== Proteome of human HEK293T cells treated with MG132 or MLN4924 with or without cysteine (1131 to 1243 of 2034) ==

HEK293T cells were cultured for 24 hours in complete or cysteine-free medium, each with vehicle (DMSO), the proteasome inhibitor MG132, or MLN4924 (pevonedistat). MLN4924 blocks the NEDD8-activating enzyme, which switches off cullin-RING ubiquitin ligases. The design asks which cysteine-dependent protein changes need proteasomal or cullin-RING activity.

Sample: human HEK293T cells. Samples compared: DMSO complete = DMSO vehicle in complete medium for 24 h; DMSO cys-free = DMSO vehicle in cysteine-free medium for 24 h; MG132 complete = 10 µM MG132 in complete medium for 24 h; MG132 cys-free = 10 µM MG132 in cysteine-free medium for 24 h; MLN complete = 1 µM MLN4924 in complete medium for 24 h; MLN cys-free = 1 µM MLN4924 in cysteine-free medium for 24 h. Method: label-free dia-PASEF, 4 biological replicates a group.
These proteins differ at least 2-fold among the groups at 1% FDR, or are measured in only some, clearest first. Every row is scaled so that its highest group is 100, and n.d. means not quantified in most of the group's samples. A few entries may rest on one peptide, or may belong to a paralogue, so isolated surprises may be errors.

Ras-related protein Rap-2c (RAP2C) [Q9Y3L5]: DMSO complete = 37, DMSO cys-free = 39, MG132 complete = 70, MG132 cys-free = 100, MLN complete = 34, MLN cys-free = 59; Zinc finger protein 618 (ZNF618) [Q5T7W0]: DMSO complete = 99, DMSO cys-free = 100, MG132 complete = 54, MG132 cys-free = 43, MLN complete = 72, MLN cys-free = 67; ATP synthase F(0) complex subunit g, mitochondrial (ATP5MG) [O75964]: DMSO complete = 39, DMSO cys-free = 31, MG132 complete = 52, MG132 cys-free = 100, MLN complete = 26, MLN cys-free = 58; DNA mismatch repair protein Msh2 (MSH2) [P43246]: DMSO complete = 44, DMSO cys-free = 38, MG132 complete = 75, MG132 cys-free = 100, MLN complete = 50, MLN cys-free = 59; SWI/SNF-related matrix-associated actin-dependent regulator of chromatin subfamily D member 2 (SMARCD2) [Q92925]: DMSO complete = 42, DMSO cys-free = 40, MG132 complete = 66, MG132 cys-free = 100, MLN complete = 97, MLN cys-free = 69; Glucosamine 6-phosphate N-acetyltransferase (GNPNAT1) [Q96EK6]: DMSO complete = 53, DMSO cys-free = 29, MG132 complete = 64, MG132 cys-free = 100, MLN complete = 58, MLN cys-free = 80; Serine/threonine-protein kinase MARK1 (MARK1) [Q9P0L2]: DMSO complete = 87, DMSO cys-free = 77, MG132 complete = 45, MG132 cys-free = 59, MLN complete = 92, MLN cys-free = 100; TOM1-like protein 2 (TOM1L2) [Q6ZVM7]: DMSO complete = 84, DMSO cys-free = 100, MG132 complete = 60, MG132 cys-free = 46, MLN complete = 60, MLN cys-free = 67; Kinesin-like protein KIF20B (KIF20B) [Q96Q89]: DMSO complete = 39, DMSO cys-free = 58, MG132 complete = 100, MG132 cys-free = 87, MLN complete = 84, MLN cys-free = 78; Serine hydroxymethyltransferase, mitochondrial (SHMT2) [P34897]: DMSO complete = 74, DMSO cys-free = 87, MG132 complete = 75, MG132 cys-free = 100, MLN complete = 42, MLN cys-free = 65; Nucleophosmin (NPM1) [P06748]: DMSO complete = 100, DMSO cys-free = 100, MG132 complete = 70, MG132 cys-free = 48, MLN complete = 73, MLN cys-free = 76; Medium-chain specific acyl-CoA dehydrogenase, mitochondrial (ACADM) [P11310]: DMSO complete = 77, DMSO cys-free = 100, MG132 complete = 81, MG132 cys-free = 91, MLN complete = 44, MLN cys-free = 57; Thiamine-triphosphatase (THTPA) [Q9BU02]: DMSO complete = 100, DMSO cys-free = 98, MG132 complete = 58, MG132 cys-free = 50, MLN complete = 74, MLN cys-free = 80; Beta-adrenergic receptor kinase 1 (GRK2) [P25098]: DMSO complete = 36, DMSO cys-free = 32, MG132 complete = 70, MG132 cys-free = 100, MLN complete = 61, MLN cys-free = 54; Protein S100-A13 (S100A13) [Q99584]: DMSO complete = 100, DMSO cys-free = 83, MG132 complete = 54, MG132 cys-free = 48, MLN complete = 69, MLN cys-free = 67; Transmembrane protein 33 (TMEM33) [P57088]: DMSO complete = 42, DMSO cys-free = 37, MG132 complete = 83, MG132 cys-free = 100, MLN complete = 33, MLN cys-free = 53; Transmembrane emp24 domain-containing protein 9 (TMED9) [Q9BVK6]: DMSO complete = 41, DMSO cys-free = 52, MG132 complete = 94, MG132 cys-free = 100, MLN complete = 35, MLN cys-free = 59; Elongation factor 1-gamma (EEF1G) [P26641]: DMSO complete = 45, DMSO cys-free = 32, MG132 complete = 69, MG132 cys-free = 100, MLN complete = 46, MLN cys-free = 57; Aspartate aminotransferase, mitochondrial (GOT2) [P00505]: DMSO complete = 56, DMSO cys-free = 53, MG132 complete = 69, MG132 cys-free = 100, MLN complete = 42, MLN cys-free = 56; Elongation factor 2 (EEF2) [P13639]: DMSO complete = 51, DMSO cys-free = 44, MG132 complete = 70, MG132 cys-free = 100, MLN complete = 60, MLN cys-free = 67; MAP kinase-interacting serine/threonine-protein kinase 1 (MKNK1) [Q9BUB5]: DMSO complete = n.d., DMSO cys-free = 30, MG132 complete = 82, MG132 cys-free = 100, MLN complete = 35, MLN cys-free = n.d.; Extended synaptotagmin-2 (ESYT2) [A0FGR8]: DMSO complete = 65, DMSO cys-free = 37, MG132 complete = 70, MG132 cys-free = 99, MLN complete = 100, MLN cys-free = 72; Coiled-coil domain-containing protein 85C (CCDC85C) [A6NKD9]: DMSO complete = 100, DMSO cys-free = 77, MG132 complete = 62, MG132 cys-free = 49, MLN complete = 72, MLN cys-free = 63; Zinc finger protein 777 (ZNF777) [Q9ULD5]: DMSO complete = 44, DMSO cys-free = 65, MG132 complete = 100, MG132 cys-free = 81, MLN complete = 48, MLN cys-free = 54; Ubiquitin thioesterase otulin (OTULIN) [Q96BN8]: DMSO complete = 48, DMSO cys-free = n.d., MG132 complete = 81, MG132 cys-free = 100, MLN complete = 38, MLN cys-free = 52; Guanine nucleotide-binding protein G(I)/G(S)/G(T) subunit beta-1 (GNB1) [P62873]: DMSO complete = 40, DMSO cys-free = 48, MG132 complete = 76, MG132 cys-free = 100, MLN complete = 52, MLN cys-free = 76; Ephrin-B3 (EFNB3) [Q15768]: DMSO complete = 69, DMSO cys-free = 100, MG132 complete = 41, MG132 cys-free = 37, MLN complete = 77, MLN cys-free = 71; Dystrobrevin alpha (DTNA) [Q9Y4J8]: DMSO complete = 100, DMSO cys-free = 89, MG132 complete = 58, MG132 cys-free = 54, MLN complete = 58, MLN cys-free = 47.
Zinc finger protein 185 (ZNF185) [O15231]: DMSO complete = 100, DMSO cys-free = 96, MG132 complete = 57, MG132 cys-free = 44, MLN complete = 58, MLN cys-free = 69; 26S proteasome non-ATPase regulatory subunit 8 (PSMD8) [P48556]: DMSO complete = 40, DMSO cys-free = 29, MG132 complete = 64, MG132 cys-free = 100, MLN complete = 41, MLN cys-free = 58; Putative monooxygenase p33MONOX (KIAA1191) [Q96A73]: DMSO complete = 100, DMSO cys-free = 74, MG132 complete = 71, MG132 cys-free = 43, MLN complete = 66, MLN cys-free = 60; Transcription factor SOX-2 (SOX2) [P48431]: DMSO complete = 100, DMSO cys-free = 93, MG132 complete = 54, MG132 cys-free = 48, MLN complete = 56, MLN cys-free = 46; Lysophosphatidylcholine acyltransferase 1 (LPCAT1) [Q8NF37]: DMSO complete = 30, DMSO cys-free = 100, MG132 complete = 74, MG132 cys-free = 79, MLN complete = 33, MLN cys-free = 51; Polycomb protein SUZ12 (SUZ12) [Q15022]: DMSO complete = 61, DMSO cys-free = 46, MG132 complete = 55, MG132 cys-free = 64, MLN complete = 100, MLN cys-free = 44; Small ribosomal subunit protein mS26 (MRPS26) [Q9BYN8]: DMSO complete = 42, DMSO cys-free = 45, MG132 complete = 86, MG132 cys-free = 100, MLN complete = 37, MLN cys-free = 52; Bromodomain and WD repeat-containing protein 1 (BRWD1) [Q9NSI6]: DMSO complete = 50, DMSO cys-free = 43, MG132 complete = 65, MG132 cys-free = 53, MLN complete = 100, MLN cys-free = 79; Ubiquitin carboxyl-terminal hydrolase 9X (USP9X) [Q93008]: DMSO complete = 44, DMSO cys-free = 39, MG132 complete = 68, MG132 cys-free = 100, MLN complete = 57, MLN cys-free = 75; Myeloid leukemia factor 1 (MLF1) [P58340]: DMSO complete = 36, DMSO cys-free = 40, MG132 complete = 100, MG132 cys-free = 96, MLN complete = 70, MLN cys-free = 76; Cytochrome c oxidase subunit 5B, mitochondrial (COX5B) [P10606]: DMSO complete = 100, DMSO cys-free = 86, MG132 complete = 59, MG132 cys-free = 47, MLN complete = 69, MLN cys-free = 62; Coiled-coil domain-containing protein 184 (CCDC184) [Q52MB2]: DMSO complete = 43, DMSO cys-free = 41, MG132 complete = 100, MG132 cys-free = 67, MLN complete = 58, MLN cys-free = 49; Translocation protein SEC62 (SEC62) [Q99442]: DMSO complete = 45, DMSO cys-free = 52, MG132 complete = 77, MG132 cys-free = 100, MLN complete = 42, MLN cys-free = 51; Segment polarity protein dishevelled homolog DVL-1 (DVL1) [O14640]: DMSO complete = 90, DMSO cys-free = 77, MG132 complete = 41, MG132 cys-free = 52, MLN complete = 100, MLN cys-free = 93; Semaphorin-6A (SEMA6A) [Q9H2E6]: DMSO complete = 44, DMSO cys-free = 53, MG132 complete = 100, MG132 cys-free = 81, MLN complete = 44, MLN cys-free = 37; 2',3'-cyclic-nucleotide 3'-phosphodiesterase (CNP) [P09543]: DMSO complete = 53, DMSO cys-free = 49, MG132 complete = 84, MG132 cys-free = 100, MLN complete = 65, MLN cys-free = 74; eIF-2-alpha kinase GCN2 (EIF2AK4) [Q9P2K8]: DMSO complete = 100, DMSO cys-free = 87, MG132 complete = 47, MG132 cys-free = 48, MLN complete = 83, MLN cys-free = 80; Zinc finger protein 697 (ZNF697) [Q5TEC3]: DMSO complete = 32, DMSO cys-free = n.d., MG132 complete = 100, MG132 cys-free = 95, MLN complete = 40, MLN cys-free = 38; DNA-directed RNA polymerase II subunit RPB2 (POLR2B) [P30876]: DMSO complete = 50, DMSO cys-free = 45, MG132 complete = 96, MG132 cys-free = 100, MLN complete = 67, MLN cys-free = 83; Peptidyl-prolyl cis-trans isomerase FKBP1B (FKBP1B) [P68106]: DMSO complete = 89, DMSO cys-free = 100, MG132 complete = 52, MG132 cys-free = 46, MLN complete = 72, MLN cys-free = 72; Large neutral amino acids transporter small subunit 1 (SLC7A5) [Q01650]: DMSO complete = 31, DMSO cys-free = 51, MG132 complete = 81, MG132 cys-free = 100, MLN complete = 46, MLN cys-free = 74; Mini-chromosome maintenance complex-binding protein (MCMBP) [Q9BTE3]: DMSO complete = 49, DMSO cys-free = 50, MG132 complete = 79, MG132 cys-free = 100, MLN complete = 85, MLN cys-free = 83; Inositol polyphosphate 5-phosphatase OCRL (OCRL) [Q01968]: DMSO complete = 100, DMSO cys-free = 63, MG132 complete = 60, MG132 cys-free = 45, MLN complete = 69, MLN cys-free = 63; Mitotic deacetylase-associated SANT domain protein (MIDEAS) [Q6PJG2]: DMSO complete = 79, DMSO cys-free = 77, MG132 complete = 50, MG132 cys-free = 58, MLN complete = 92, MLN cys-free = 100; Large ribosomal subunit protein uL10 (RPLP0) [P05388]: DMSO complete = 47, DMSO cys-free = 33, MG132 complete = 65, MG132 cys-free = 100, MLN complete = 42, MLN cys-free = 59; Protein phosphatase PTC7 homolog (PPTC7) [Q8NI37]: DMSO complete = 44, DMSO cys-free = 70, MG132 complete = 94, MG132 cys-free = 95, MLN complete = 95, MLN cys-free = 100; Guanine nucleotide-binding protein G(i) subunit alpha-2 (GNAI2) [P04899]: DMSO complete = 30, DMSO cys-free = 33, MG132 complete = 69, MG132 cys-free = 100, MLN complete = 34, MLN cys-free = 54; Laminin subunit beta-1 (LAMB1) [P07942]: DMSO complete = 48, DMSO cys-free = 88, MG132 complete = 100, MG132 cys-free = 82, MLN complete = 35, MLN cys-free = 30.
Transcription factor SOX-5 (SOX5) [P35711]: DMSO complete = 100, DMSO cys-free = 93, MG132 complete = 66, MG132 cys-free = 49, MLN complete = 60, MLN cys-free = 68; Bis(monoacylglycero)phosphate synthase CLN5 (CLN5) [O75503]: DMSO complete = 37, DMSO cys-free = 45, MG132 complete = 62, MG132 cys-free = 100, MLN complete = 32, MLN cys-free = 55; Histone H1.3 (H1-3) [P16402]: DMSO complete = 89, DMSO cys-free = 100, MG132 complete = 51, MG132 cys-free = 50, MLN complete = 57, MLN cys-free = 57; E3 ubiquitin-protein ligase RNF146 (RNF146) [Q9NTX7]: DMSO complete = 69, DMSO cys-free = 52, MG132 complete = 100, MG132 cys-free = 61, MLN complete = 48, MLN cys-free = 49; Mannose-1-phosphate guanylyltransferase catalytic subunit beta (GMPPB) [Q9Y5P6]: DMSO complete = 50, DMSO cys-free = 30, MG132 complete = 64, MG132 cys-free = 100, MLN complete = 58, MLN cys-free = 70; Gamma-synuclein (SNCG) [O76070]: DMSO complete = 100, DMSO cys-free = 79, MG132 complete = 58, MG132 cys-free = 47, MLN complete = 63, MLN cys-free = 57; Stomatin-like protein 2, mitochondrial (STOML2) [Q9UJZ1]: DMSO complete = 63, DMSO cys-free = 100, MG132 complete = 79, MG132 cys-free = 82, MLN complete = 37, MLN cys-free = 44; 60 kDa heat shock protein, mitochondrial (HSPD1) [P10809]: DMSO complete = 50, DMSO cys-free = 87, MG132 complete = 82, MG132 cys-free = 100, MLN complete = 44, MLN cys-free = 51; Ubiquitin thioesterase OTU1 (YOD1) [Q5VVQ6]: DMSO complete = 57, DMSO cys-free = 59, MG132 complete = 42, MG132 cys-free = 56, MLN complete = 100, MLN cys-free = 97; Transcription factor Dp-2 (TFDP2) [Q14188]: DMSO complete = 54, DMSO cys-free = 33, MG132 complete = 59, MG132 cys-free = 54, MLN complete = 95, MLN cys-free = 100; Beta-adducin (ADD2) [P35612]: DMSO complete = 98, DMSO cys-free = 100, MG132 complete = 57, MG132 cys-free = 48, MLN complete = 72, MLN cys-free = 68; Collectin-12 (COLEC12) [Q5KU26]: DMSO complete = 54, DMSO cys-free = 100, MG132 complete = 67, MG132 cys-free = 54, MLN complete = 30, MLN cys-free = 46; Ubiquitin carboxyl-terminal hydrolase isozyme L1 (UCHL1) [P09936]: DMSO complete = 100, DMSO cys-free = 90, MG132 complete = 61, MG132 cys-free = 47, MLN complete = 74, MLN cys-free = 83; Cytosolic 5'-nucleotidase 3A (NT5C3A) [Q9H0P0]: DMSO complete = 57, DMSO cys-free = 68, MG132 complete = 88, MG132 cys-free = 100, MLN complete = 32, MLN cys-free = 48; Anaphase-promoting complex subunit CDC26 (CDC26) [Q8NHZ8]: DMSO complete = 100, DMSO cys-free = 78, MG132 complete = 54, MG132 cys-free = 43, MLN complete = 73, MLN cys-free = 66; C-myc promoter-binding protein (DENND4A) [Q7Z401]: DMSO complete = 76, DMSO cys-free = 72, MG132 complete = 41, MG132 cys-free = 34, MLN complete = 100, MLN cys-free = 81; Actin-related protein 2/3 complex subunit 2 (ARPC2) [O15144]: DMSO complete = 52, DMSO cys-free = 32, MG132 complete = 66, MG132 cys-free = 100, MLN complete = 49, MLN cys-free = 67; L-lactate dehydrogenase A-like 6B (LDHAL6B) [Q9BYZ2]: DMSO complete = 36, DMSO cys-free = 22, MG132 complete = 57, MG132 cys-free = 100, MLN complete = 24, MLN cys-free = 77; 3'-5' RNA nuclease TATDN2 (TATDN2) [Q93075]: DMSO complete = 89, DMSO cys-free = 100, MG132 complete = 56, MG132 cys-free = 44, MLN complete = 79, MLN cys-free = 72; SUMO-activating enzyme subunit 1 (SAE1) [Q9UBE0]: DMSO complete = 43, DMSO cys-free = 46, MG132 complete = 65, MG132 cys-free = 100, MLN complete = 54, MLN cys-free = 62; Tumor protein D52 (TPD52) [P55327]: DMSO complete = 100, DMSO cys-free = 39, MG132 complete = 27, MG132 cys-free = 31, MLN complete = 71, MLN cys-free = 71; Nucleoporin NUP188 (NUP188) [Q5SRE5]: DMSO complete = 49, DMSO cys-free = 34, MG132 complete = 90, MG132 cys-free = 100, MLN complete = 69, MLN cys-free = 69; E3 ubiquitin-protein ligase Topors (TOPORS) [Q9NS56]: DMSO complete = 50, DMSO cys-free = 63, MG132 complete = 100, MG132 cys-free = 56, MLN complete = 54, MLN cys-free = 32; Eukaryotic translation initiation factor 3 subunit L (EIF3L) [Q9Y262]: DMSO complete = 46, DMSO cys-free = 32, MG132 complete = 65, MG132 cys-free = 100, MLN complete = 49, MLN cys-free = 62; Ubiquitin-conjugating enzyme E2 Z (UBE2Z) [Q9H832]: DMSO complete = 57, DMSO cys-free = 44, MG132 complete = 92, MG132 cys-free = 100, MLN complete = 52, MLN cys-free = 60; Ribosome biogenesis protein BRX1 homolog (BRIX1) [Q8TDN6]: DMSO complete = 55, DMSO cys-free = 49, MG132 complete = 58, MG132 cys-free = 67, MLN complete = 100, MLN cys-free = 64; DDB1- and CUL4-associated factor 7 (DCAF7) [P61962]: DMSO complete = 48, DMSO cys-free = 46, MG132 complete = 93, MG132 cys-free = 100, MLN complete = 86, MLN cys-free = 99; GDP-mannose 4,6 dehydratase (GMDS) [O60547]: DMSO complete = 58, DMSO cys-free = 66, MG132 complete = 77, MG132 cys-free = 100, MLN complete = 37, MLN cys-free = 59.
Eukaryotic translation initiation factor 5 (EIF5) [P55010]: DMSO complete = 58, DMSO cys-free = 62, MG132 complete = 100, MG132 cys-free = 99, MLN complete = 57, MLN cys-free = 50; AN1-type zinc finger protein 6 (ZFAND6) [Q6FIF0]: DMSO complete = 69, DMSO cys-free = 70, MG132 complete = 100, MG132 cys-free = 79, MLN complete = 53, MLN cys-free = 48; Protein phosphatase 1D (PPM1D) [O15297]: DMSO complete = 45, DMSO cys-free = 44, MG132 complete = 69, MG132 cys-free = 100, MLN complete = 54, MLN cys-free = 59; Methylmalonyl-CoA mutase, mitochondrial (MMUT) [P22033]: DMSO complete = 53, DMSO cys-free = 100, MG132 complete = 65, MG132 cys-free = 66, MLN complete = 34, MLN cys-free = 45; Dolichyl-diphosphooligosaccharide--protein glycosyltransferase 48 kDa subunit (DDOST) [P39656]: DMSO complete = 26, DMSO cys-free = 49, MG132 complete = 100, MG132 cys-free = 100, MLN complete = 27, MLN cys-free = 54; Ribosomal protein uL30-like (RPL7L1) [Q6DKI1]: DMSO complete = 56, DMSO cys-free = 38, MG132 complete = 57, MG132 cys-free = 97, MLN complete = 100, MLN cys-free = 75; Large ribosomal subunit protein uL2 (RPL8) [P62917]: DMSO complete = 69, DMSO cys-free = 73, MG132 complete = 66, MG132 cys-free = 100, MLN complete = 49, MLN cys-free = 59; Plakophilin-2 (PKP2) [Q99959]: DMSO complete = 78, DMSO cys-free = 76, MG132 complete = 45, MG132 cys-free = 46, MLN complete = 87, MLN cys-free = 100; ADP-ribosylation factor 1 (ARF1) [P84077]: DMSO complete = 49, DMSO cys-free = 44, MG132 complete = 75, MG132 cys-free = 100, MLN complete = 60, MLN cys-free = 79; Lysine-specific histone demethylase 1A (KDM1A) [O60341]: DMSO complete = 42, DMSO cys-free = 41, MG132 complete = 81, MG132 cys-free = 100, MLN complete = 67, MLN cys-free = 82; Formin-binding protein 4 (FNBP4) [Q8N3X1]: DMSO complete = 100, DMSO cys-free = 83, MG132 complete = 65, MG132 cys-free = 47, MLN complete = 74, MLN cys-free = 81; E3 ubiquitin-protein ligase UBR4 (UBR4) [Q5T4S7]: DMSO complete = 45, DMSO cys-free = 43, MG132 complete = 85, MG132 cys-free = 100, MLN complete = 46, MLN cys-free = 61; Peptidyl-prolyl cis-trans isomerase FKBP4 (FKBP4) [Q02790]: DMSO complete = 61, DMSO cys-free = 60, MG132 complete = 76, MG132 cys-free = 100, MLN complete = 42, MLN cys-free = 51; TRPM8 channel-associated factor 1 (TCAF1) [Q9Y4C2]: DMSO complete = 44, DMSO cys-free = 31, MG132 complete = 74, MG132 cys-free = 100, MLN complete = 46, MLN cys-free = 40; ADP-ribosylation factor 5 (ARF5) [P84085]: DMSO complete = 52, DMSO cys-free = 47, MG132 complete = 75, MG132 cys-free = 100, MLN complete = 52, MLN cys-free = 72; Paired amphipathic helix protein Sin3b (SIN3B) [O75182]: DMSO complete = 46, DMSO cys-free = 47, MG132 complete = 73, MG132 cys-free = 70, MLN complete = 100, MLN cys-free = 79; WD repeat-containing protein 43 (WDR43) [Q15061]: DMSO complete = 43, DMSO cys-free = 47, MG132 complete = 67, MG132 cys-free = 82, MLN complete = 100, MLN cys-free = 60; Cyclic AMP-dependent transcription factor ATF-2 (ATF2) [P15336]: DMSO complete = 100, DMSO cys-free = 91, MG132 complete = 61, MG132 cys-free = 50, MLN complete = 89, MLN cys-free = 92; COMM domain-containing protein 4 (COMMD4) [Q9H0A8]: DMSO complete = 49, DMSO cys-free = 39, MG132 complete = 84, MG132 cys-free = 100, MLN complete = 43, MLN cys-free = 51; Cyclin-dependent kinase 4 (CDK4) [P11802]: DMSO complete = 45, DMSO cys-free = 32, MG132 complete = 79, MG132 cys-free = 100, MLN complete = 48, MLN cys-free = 53; Protein sel-1 homolog 1 (SEL1L) [Q9UBV2]: DMSO complete = 43, DMSO cys-free = 100, MG132 complete = 85, MG132 cys-free = 85, MLN complete = 27, MLN cys-free = 36; Serine/threonine-protein kinase RIO3 (RIOK3) [O14730]: DMSO complete = 36, DMSO cys-free = 70, MG132 complete = 100, MG132 cys-free = 85, MLN complete = 46, MLN cys-free = 54; Transmembrane and coiled-coil domains protein 1 (TMCC1) [O94876]: DMSO complete = 89, DMSO cys-free = 100, MG132 complete = 31, MG132 cys-free = n.d., MLN complete = 81, MLN cys-free = 62; Small ribosomal subunit protein RACK1 (RACK1) [P63244]: DMSO complete = 50, DMSO cys-free = 35, MG132 complete = 77, MG132 cys-free = 100, MLN complete = 46, MLN cys-free = 58; Cytochrome c oxidase subunit 5A, mitochondrial (COX5A) [P20674]: DMSO complete = 100, DMSO cys-free = 98, MG132 complete = 64, MG132 cys-free = 49, MLN complete = 86, MLN cys-free = 76; AT-rich interactive domain-containing protein 3A (ARID3A) [Q99856]: DMSO complete = 76, DMSO cys-free = 83, MG132 complete = 45, MG132 cys-free = 53, MLN complete = 100, MLN cys-free = 86; Zinc finger BED domain-containing protein 3 (ZBED3) [Q96IU2]: DMSO complete = 85, DMSO cys-free = 82, MG132 complete = 100, MG132 cys-free = 90, MLN complete = 41, MLN cys-free = 82; Exportin-2 (CSE1L) [P55060]: DMSO complete = 46, DMSO cys-free = 33, MG132 complete = 62, MG132 cys-free = 100, MLN complete = 45, MLN cys-free = 60.
Aldehyde dehydrogenase X, mitochondrial (ALDH1B1) [P30837]: DMSO complete = 46, DMSO cys-free = 39, MG132 complete = 62, MG132 cys-free = 100, MLN complete = 34, MLN cys-free = 42.